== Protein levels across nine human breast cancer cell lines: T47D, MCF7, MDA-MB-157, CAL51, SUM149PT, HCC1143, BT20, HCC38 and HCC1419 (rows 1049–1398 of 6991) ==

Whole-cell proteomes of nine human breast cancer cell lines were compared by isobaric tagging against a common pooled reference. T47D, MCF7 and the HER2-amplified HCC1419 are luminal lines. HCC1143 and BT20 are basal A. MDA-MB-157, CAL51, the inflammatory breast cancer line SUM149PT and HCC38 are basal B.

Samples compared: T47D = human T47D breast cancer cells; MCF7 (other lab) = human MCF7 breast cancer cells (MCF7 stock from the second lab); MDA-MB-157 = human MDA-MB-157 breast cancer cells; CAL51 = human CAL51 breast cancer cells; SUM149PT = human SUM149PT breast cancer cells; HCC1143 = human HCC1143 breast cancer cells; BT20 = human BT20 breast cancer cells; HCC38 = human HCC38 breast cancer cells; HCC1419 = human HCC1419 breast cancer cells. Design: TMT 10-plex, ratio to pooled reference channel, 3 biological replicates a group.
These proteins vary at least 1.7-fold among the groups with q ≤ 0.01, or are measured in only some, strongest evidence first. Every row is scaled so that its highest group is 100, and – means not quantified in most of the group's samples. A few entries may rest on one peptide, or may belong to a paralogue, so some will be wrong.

Symbol	T47D	MCF7 (other lab)	MDA-MB-157	CAL51	SUM149PT	HCC1143	BT20	HCC38	HCC1419
NNT	96	43	100	48	35	31	25	37	49
ARFIP2	47	32	30	24	25	27	32	28	100
PTGES	33	15	19	17	100	17	39	27	18
UGGT2	43	31	100	48	37	47	47	63	28
FAM21B	15	90	12	61	15	25	18	100	19
TNKS1BP1	100	34	47	29	66	41	47	51	57
EEIG2	20	100	23	35	20	30	18	26	35
MSX1	19	20	17	100	15	28	17	17	22
DNM1	22	55	100	28	47	33	23	72	25
ACE	21	18	17	16	19	84	16	100	22
ITGA9	22	29	100	54	29	97	27	34	37
LGALS8	51	31	25	37	96	38	100	44	74
FAAH	42	83	21	30	28	30	45	37	100
GABARAPL1	28	21	30	29	69	46	100	61	59
PDZRN3	46	32	21	18	18	30	19	18	100
MMP2	15	20	100	14	27	27	17	30	17
UBA7	35	20	24	25	26	25	100	66	26
DNALI1	100	14	20	16	14	14	14	13	15
TPMT	65	52	25	49	41	54	100	71	90
TRIO	31	37	93	33	45	69	100	68	46
FBXO6	100	39	79	71	45	32	20	67	73
PM20D2	24	43	35	72	93	100	34	62	28
TAP1	49	30	87	30	85	42	66	100	34
SLC1A4	63	24	60	31	54	68	64	27	100
IDS	25	50	39	33	100	50	89	45	45
BNC2	13	15	100	94	34	32	32	44	13
HPDL	24	75	20	28	68	42	26	100	22
LRRC26	21	10	14	14	11	13	14	14	100
RAB19	87	38	25	21	24	20	67	38	100
SMARCA1	70	24	65	65	37	44	27	100	27
TRIM33	29	100	30	48	42	35	75	61	36
POMP	100	27	37	42	36	28	37	54	24
DGLUCY	45	20	100	52	32	33	23	23	40
ANKRD13A	37	26	38	25	28	32	100	47	38
PLOD3	26	36	100	33	55	48	52	45	35
BCL9	33	34	24	100	26	49	25	32	34
RFTN1	23	35	100	91	84	31	49	27	44
MSANTD2	50	35	67	100	54	43	40	27	29
IKBIP	29	34	92	100	49	40	50	54	33
ITGB5	46	35	40	28	29	47	100	47	34
AAK1	29	32	68	27	37	40	100	43	46
NMNAT1	28	56	100	55	52	57	25	46	43
PLCH1	100	51	29	53	28	32	24	25	74
EPM2AIP1	100	71	53	21	35	35	35	45	59
RASEF	32	28	19	16	18	27	26	23	100
ARRB1	91	54	62	28	35	47	46	34	100
EPN3	100	66	26	22	24	38	45	31	99
ZBED1	36	38	95	100	54	34	34	28	24
AK4	46	45	47	24	47	42	30	31	100
ACTN1	30	39	54	45	54	100	85	63	34
SV2A	8	12	100	20	19	14	12	23	8
GAN	47	76	28	41	50	56	100	55	68
SEMA4C	22	100	38	29	36	23	25	26	20
GATA3	66	100	14	20	15	19	22	16	41
EFNB3	20	23	100	21	26	46	17	19	24
PARP4	29	46	36	40	76	100	82	84	27
GRAMD1B	17	18	26	22	100	20	62	29	22
ANXA9	92	100	34	32	29	29	75	43	59
CDKN2B	37	36	22	14	15	100	14	20	20
PMEPA1	22	30	51	19	100	33	44	33	42
NDRG1	29	29	33	43	37	100	24	32	39
KIRREL1	24	20	67	100	58	65	34	58	22
GLCCI1	64	87	100	73	25	26	32	21	42
PHLDB3	28	39	24	27	29	54	27	43	100
SCUBE2	100	94	24	17	13	15	12	13	20
EPB41L2	29	38	48	63	41	85	100	66	47
CAST	44	48	67	30	84	73	94	59	100
SNTA1	39	20	100	45	26	36	24	31	30
PAK1	100	68	95	36	57	46	64	66	25
PLCB4	100	51	38	32	48	30	50	53	89
SYNPO2	15	100	22	25	18	23	23	34	49
PFKP	45	68	100	38	65	78	50	75	30
CSRP2	18	25	72	100	85	59	26	65	29
FHL3	36	25	100	58	58	54	29	57	32
KLK10	12	18	15	18	25	100	18	56	17
PODXL	28	100	53	79	76	70	44	29	25
RETSAT	40	27	54	29	37	37	33	32	100
ZNF185	62	96	27	49	86	50	100	34	28
MVK	51	51	35	28	26	40	36	40	100
PALMD	24	20	48	20	23	21	23	33	100
POLR3G	29	35	23	60	73	42	35	100	22
GGACT	85	56	30	100	18	75	25	42	36
INAFM1	9	73	100	23	22	25	11	13	89
IGFBP3	27	25	41	73	83	100	35	86	30
OAF	27	22	50	26	100	29	46	34	20
AKR1A1	55	35	41	37	27	39	31	30	100
COL9A2	48	28	38	16	18	14	39	19	100
ENO2	28	80	57	36	100	95	45	81	45
LAMA2	19	17	100	18	31	25	32	37	23
KIAA1217	58	29	36	26	28	100	66	55	61
RAB30	56	100	76	65	26	23	31	40	32
SP6	29	28	20	16	30	63	19	100	28
ZBTB10	29	37	30	100	27	72	26	35	36
ARHGEF40	28	26	100	35	54	35	43	24	36
MAOA	23	89	24	58	47	41	100	31	36
REXO2	71	27	52	38	60	49	100	69	41
APBA1	14	18	19	100	18	36	28	22	16
HOXC12	25	22	60	22	51	54	28	80	100
HLA-F	21	18	31	17	100	26	21	44	21
IFIT2	17	20	56	19	20	21	31	100	24
DLX3	69	44	32	22	49	38	62	33	100
PSMB9	44	26	86	31	86	44	100	100	33
TIMP2	26	23	100	34	44	44	37	36	17
UNC5C	15	16	100	30	20	21	17	41	18
TNIP3	15	14	19	14	100	16	25	17	18
ACADS	53	86	95	86	38	100	27	47	32
SDK2	21	65	26	100	17	29	27	19	30
NEDD4L	55	30	28	52	66	56	45	100	44
IGBP1	25	60	60	57	97	100	55	67	49
CARS2	42	30	100	53	69	56	58	35	33
JAG1	20	21	61	87	100	47	28	32	23
SYTL4	45	100	25	38	31	56	50	29	65
ENPP1	32	47	30	15	16	19	19	14	100
FAP	15	17	56	16	100	25	25	50	20
ABCC3	22	36	44	26	51	42	49	100	27
NCEH1	38	25	28	57	64	80	100	55	50
MAPK13	75	25	24	23	45	52	64	49	100
TM7SF2	100	99	27	36	30	32	32	31	78
DPYSL4	18	31	100	21	25	25	18	27	19
CT83	20	20	12	18	15	66	12	100	16
STEAP1	28	23	25	28	100	40	30	60	19
VTCN1	100	25	24	19	18	35	19	23	38
POTEJ	24	32	39	100	37	81	85	27	72
NDUFAF6	40	26	22	23	23	24	29	27	100
SEC24D	33	47	62	36	40	30	45	42	100
CRYBG1	62	52	46	30	71	68	89	100	75
SCPEP1	43	46	79	26	37	47	61	100	46
PXDC1	30	17	100	21	54	42	75	48	41
CAMSAP3	59	53	29	37	42	45	41	38	100
GDI1	33	62	100	30	70	44	55	50	55
ITPKC	42	32	24	31	30	33	42	35	100
CBFB	26	33	47	39	100	46	75	54	37
TFRC	100	36	37	38	41	46	52	50	29
GGCT	97	61	47	32	36	35	51	40	100
STAT5A	19	13	100	20	82	15	22	45	22
CTNNAL1	46	36	100	42	41	51	45	36	27
AXL	18	16	60	23	30	100	22	66	21
TSPAN1	6	6	5	6	8	9	9	7	100
LOXL2	22	25	94	59	100	36	44	69	29
SERPINB6	63	46	75	29	100	47	43	77	76
SPOCK2	14	15	14	14	24	100	14	46	16
PREX1	100	91	37	29	27	28	28	25	81
GNPAT	40	31	96	54	100	62	54	93	48
CLMN	55	48	26	24	21	58	33	35	100
TXN	65	60	71	30	77	67	100	53	87
PNPLA2	41	24	28	25	30	40	34	25	100
TUFT1	39	43	27	26	38	47	100	48	38
SRR	59	71	100	68	79	32	30	31	49
CEACAM5	14	42	12	14	15	12	13	12	100
SNX7	24	50	100	80	51	60	51	82	29
RAB17	100	49	29	33	26	34	49	48	94
OLFML2B	13	17	100	14	19	23	16	28	13
SEC11C	36	23	22	30	100	35	26	32	51
FN1	36	30	96	39	100	38	78	66	31
PNPO	36	43	27	27	28	53	27	30	100
KCNMA1	62	20	49	20	23	29	38	18	100
PRUNE1	98	100	54	28	45	61	50	52	71
ERRFI1	20	17	22	87	100	56	57	53	22
ROR1	22	21	51	100	25	60	48	30	24
DHCR7	58	100	28	34	45	45	35	51	60
DECR1	39	47	44	41	25	45	22	36	100
RIGI	35	37	63	28	32	84	32	100	28
SEPTIN4	29	23	100	24	26	39	21	21	24
HMGA1	30	37	30	41	100	86	71	68	49
GLT8D2	41	17	53	15	38	24	95	100	21
GSTO1	24	49	63	51	100	63	53	67	52
ICAM5	26	21	100	83	33	43	32	24	25
CDV3	100	43	47	46	38	69	60	58	30
WASF1	37	32	30	100	30	35	69	32	36
ITPR1	41	36	36	29	26	34	30	100	67
GPC3	14	15	14	100	15	23	15	15	54
IGF1R	47	100	29	53	39	55	68	43	40
PLEKHA7	30	39	20	100	25	34	47	24	36
SLC38A1	38	85	30	56	62	45	64	34	100
SBDS	79	42	48	43	51	41	100	29	45
INPPL1	45	71	51	59	41	29	42	36	100
ADSS1	41	83	65	30	28	100	27	59	33
ALX4	17	17	48	20	100	24	29	40	25
ULBP2	24	43	30	22	39	100	63	30	29
PTPMT1	100	56	35	26	54	31	32	45	45
GOLIM4	45	30	42	100	35	59	52	46	37
KCNK1	15	52	16	25	100	46	75	56	56
KHK	23	70	29	34	33	100	53	30	34
ABCD1	32	35	85	29	100	46	68	39	50
LRATD2	57	46	28	65	41	55	38	32	100
FRMD4A	38	27	100	44	25	52	29	29	31
ARL10	21	23	68	47	69	100	26	44	59
TNIK	52	22	49	22	30	32	100	28	29
P4HA2	29	32	100	28	52	37	25	48	27
WWP2	62	71	30	48	61	41	100	52	54
UQCC2	38	31	34	32	26	37	28	29	100
ISOC1	36	100	24	35	29	28	33	32	47
ROBO2	24	19	22	100	19	29	19	23	32
DKK1	17	31	26	24	18	20	16	100	15
EHHADH	100	36	39	23	31	42	34	57	69
CBS	32	49	49	100	30	89	90	46	48
ZNHIT6	36	30	28	43	46	47	51	100	26
NAGLU	100	57	38	35	25	25	39	37	57
TSPAN6	28	34	18	80	47	100	34	48	19
GAS6	22	19	41	18	27	100	20	41	16
FBLIM1	31	26	78	49	98	100	85	92	32
PTGR1	52	32	52	50	50	32	100	33	24
RASAL2	42	30	56	41	45	63	100	63	43
TAGLN2	65	42	84	31	80	81	75	100	48
CALB2	20	31	32	22	20	100	92	64	29
CRTAP	24	27	100	71	42	48	39	50	29
FKBP11	26	94	26	100	40	28	23	69	43
BCKDK	56	50	47	36	29	46	36	52	100
IFT74	100	63	99	71	43	42	50	32	73
FIS1	44	100	65	37	40	29	33	33	46
NPDC1	60	42	21	19	32	23	26	19	100
SPART	39	36	47	38	100	32	27	93	27
UBA3	37	30	36	48	63	60	100	54	57
PALM2	46	11	71	17	89	53	100	33	15
RBP7	47	29	100	93	33	56	26	39	32
MSI2	44	100	45	49	22	29	53	38	69
GSTM4	57	21	28	100	23	29	36	46	26
JUNB	27	39	44	26	100	51	60	66	35
DOCK9	36	28	48	30	54	69	45	43	100
XYLT2	45	37	34	31	34	30	29	29	100
EFS	46	18	27	19	23	37	63	46	100
GPR157	11	16	7	5	11	5	9	8	100
DHRSX	21	37	100	32	30	19	27	20	32
BCAM	76	42	32	67	23	38	40	57	100
PMS2	100	57	48	22	43	40	40	42	50
ARAP3	27	29	86	100	69	50	51	76	33
TJP3	69	59	31	29	27	47	43	33	100
JPH1	100	61	37	28	77	48	44	64	51
SRCIN1	95	45	41	29	37	40	100	76	92
GPRC5A	30	40	24	31	97	49	100	75	52
BLMH	79	40	71	65	54	46	31	100	54
SORBS2	26	21	61	92	52	100	22	30	22
PCCA	100	43	77	46	29	34	33	41	96
SIRT2	33	38	90	31	34	42	33	29	100
CAND2	43	24	79	72	28	35	21	100	24
ATMIN	15	14	34	23	49	100	26	59	18
PSMF1	50	42	51	41	30	45	49	100	47
MALT1	37	29	82	56	75	65	58	100	38
CADPS2	49	65	23	100	29	34	28	26	59
USP13	100	56	45	31	46	29	42	52	29
NRAS	28	100	52	44	41	48	77	69	25
PLS1	100	53	30	51	48	69	75	57	79
PROM2	100	40	33	28	57	70	93	82	56
OAT	35	33	39	33	60	100	34	68	66
CD2AP	62	49	44	73	77	100	58	31	71
SMAD2	50	44	57	74	91	61	35	100	32
NAAA	100	36	35	26	30	32	25	35	65
DHRS7B	50	71	41	45	54	64	22	45	100
DMAC1	37	49	31	57	100	29	27	38	22
SLC35A3	25	32	31	29	27	28	36	38	100
SMS	41	50	100	29	89	41	60	42	67
EPHA7	18	100	19	25	23	20	24	23	23
HSPG2	32	30	36	100	42	56	45	38	26
GRHL2	100	97	31	31	56	61	84	56	81
YBX2	73	72	32	26	23	100	21	41	25
CCN2	25	25	47	100	29	72	28	57	27
WDR44	39	47	51	32	39	100	86	52	58
FOXO3	28	70	25	26	41	35	100	37	72
VSNL1	11	12	12	16	19	100	13	18	15
TPM4	31	70	91	54	100	85	63	79	82
SERPINF1	16	26	24	26	21	29	100	20	45
GDF15	12	21	13	18	13	18	14	15	100
DMXL1	76	63	29	56	53	52	59	59	100
S100A13	53	100	36	39	49	66	30	68	76
UTRN	48	32	65	100	33	60	47	57	33
SPDL1	42	48	100	77	78	46	41	83	27
N4BP2	28	30	27	100	34	31	29	31	29
LYPD6B	6	27	15	100	16	13	39	19	16
MTUS1	55	66	31	26	53	100	35	35	86
MTMR10	37	33	46	100	42	58	44	41	28
DDAH2	93	49	100	67	33	51	36	33	59
ALDH3A2	38	42	37	31	40	42	100	36	96
RND3	34	28	71	68	97	63	100	81	36
KLK5	13	12	11	13	13	63	36	100	18
TSC22D3	34	77	26	33	23	21	45	27	100
SIDT2	100	32	66	28	21	23	26	26	71
SVIL	31	51	55	54	63	100	70	72	65
ETFDH	67	38	56	39	34	28	36	30	100
CELSR2	35	100	22	31	27	30	30	25	29
RUNDC1	100	72	34	36	37	30	34	34	77
BCL2L13	32	31	39	32	32	60	43	100	46
ALDH1B1	30	57	55	57	32	83	100	92	37
TOB1	94	79	38	32	19	43	31	39	100
ZC3HAV1L	32	18	36	100	30	44	15	38	18
TALDO1	41	44	31	46	45	43	100	45	71
QPRT	54	29	59	21	24	27	72	29	100
PROCR	57	29	60	100	33	50	36	64	25
ANKMY2	56	64	78	100	49	28	37	30	63
SCAMP1	100	84	56	58	31	43	54	52	64
CAP2	56	32	100	29	42	27	45	35	43
CTTNBP2NL	31	37	55	49	60	50	100	74	38
SMPDL3B	100	36	30	25	39	61	29	60	31
S100A1	32	10	12	10	11	28	11	17	100
LMLN	100	26	36	38	20	24	23	19	27
ISG15	27	98	100	40	64	56	38	93	35
CRLF3	48	31	38	39	51	47	48	100	35
OSBPL1A	51	33	37	26	32	71	41	100	43
RGS10	31	37	37	32	36	100	32	40	62
FGD6	37	33	41	51	90	100	84	82	60
MCF2L	62	50	36	69	28	42	38	28	100
CEMIP2	31	56	69	85	52	90	100	93	40
B4GALT4	41	34	28	50	33	40	100	33	42
MAFF	15	16	29	23	100	50	44	27	24
ZNF827	48	26	61	31	67	58	100	69	75
PHF2	45	100	84	31	72	43	57	60	59
YWHAZ	34	57	50	31	49	59	50	53	100
TIMM8B	90	30	52	100	72	47	46	51	47
CDYL2	41	84	22	25	24	26	100	21	97
PGM3	42	40	50	40	40	44	37	31	100
NTN4	27	25	33	100	34	50	68	45	45
RDH10	27	24	27	26	100	26	62	33	61
GPD1L	82	98	50	32	30	35	30	34	100
ADGRF1	25	19	14	16	92	100	68	18	28
ORAI2	44	63	100	35	30	24	14	42	39
IGF2BP2	19	22	46	100	46	67	35	47	22
SUMF1	69	22	30	34	39	79	49	100	27
AKT3	28	25	99	28	100	86	70	30	32
RPL22L1	30	30	28	100	28	37	29	32	32
IFFO2	7	12	17	7	22	37	32	100	18
PCCB	97	50	72	50	29	35	32	41	100
HELLS	59	61	37	100	57	48	37	54	31
AKR1C3	20	32	33	27	42	38	55	100	41
PDLIM5	30	36	48	79	88	100	78	65	54
ARL6IP5	47	44	37	31	38	46	86	43	100
PGM1	56	32	91	100	56	95	72	60	41
ATXN10	54	37	50	100	50	88	32	55	54
PSTPIP2	97	39	46	60	40	100	29	98	69
TANC2	32	100	77	28	36	53	48	41	33
TPI1	32	69	39	64	73	56	100	78	58
LIMA1	64	33	71	38	44	81	99	92	100
MAGI1	56	61	29	82	48	48	100	33	82
RBMS3	13	13	100	17	18	38	13	35	15
PHLDA2	16	30	37	14	38	35	100	53	30
CDKN3	27	26	24	34	32	29	27	100	19
OPTN	60	32	100	37	70	73	60	85	31
MNX1	45	74	61	78	25	100	48	24	50
PLXNB2	83	40	32	63	48	68	68	65	100
KLRG2	46	27	20	25	23	100	24	40	91
HOMER3	27	38	76	26	59	100	68	50	30
DEPDC7	28	13	100	25	65	96	36	53	41
SYT1	45	77	98	28	26	26	23	30	100
FAM174B	37	60	20	21	20	22	58	24	100
TOM1	50	35	52	32	42	59	62	40	100
ANO1	30	23	26	21	71	100	29	33	79
MT-CO1	90	70	37	62	13	43	40	41	100
KCTD3	100	34	41	27	51	35	34	33	31
TYMS	29	32	56	91	100	70	43	49	27
CDS1	50	51	24	47	33	42	57	72	100
CLCC1	31	55	44	45	44	39	100	75	46
VPS41	100	47	72	50	37	47	32	31	63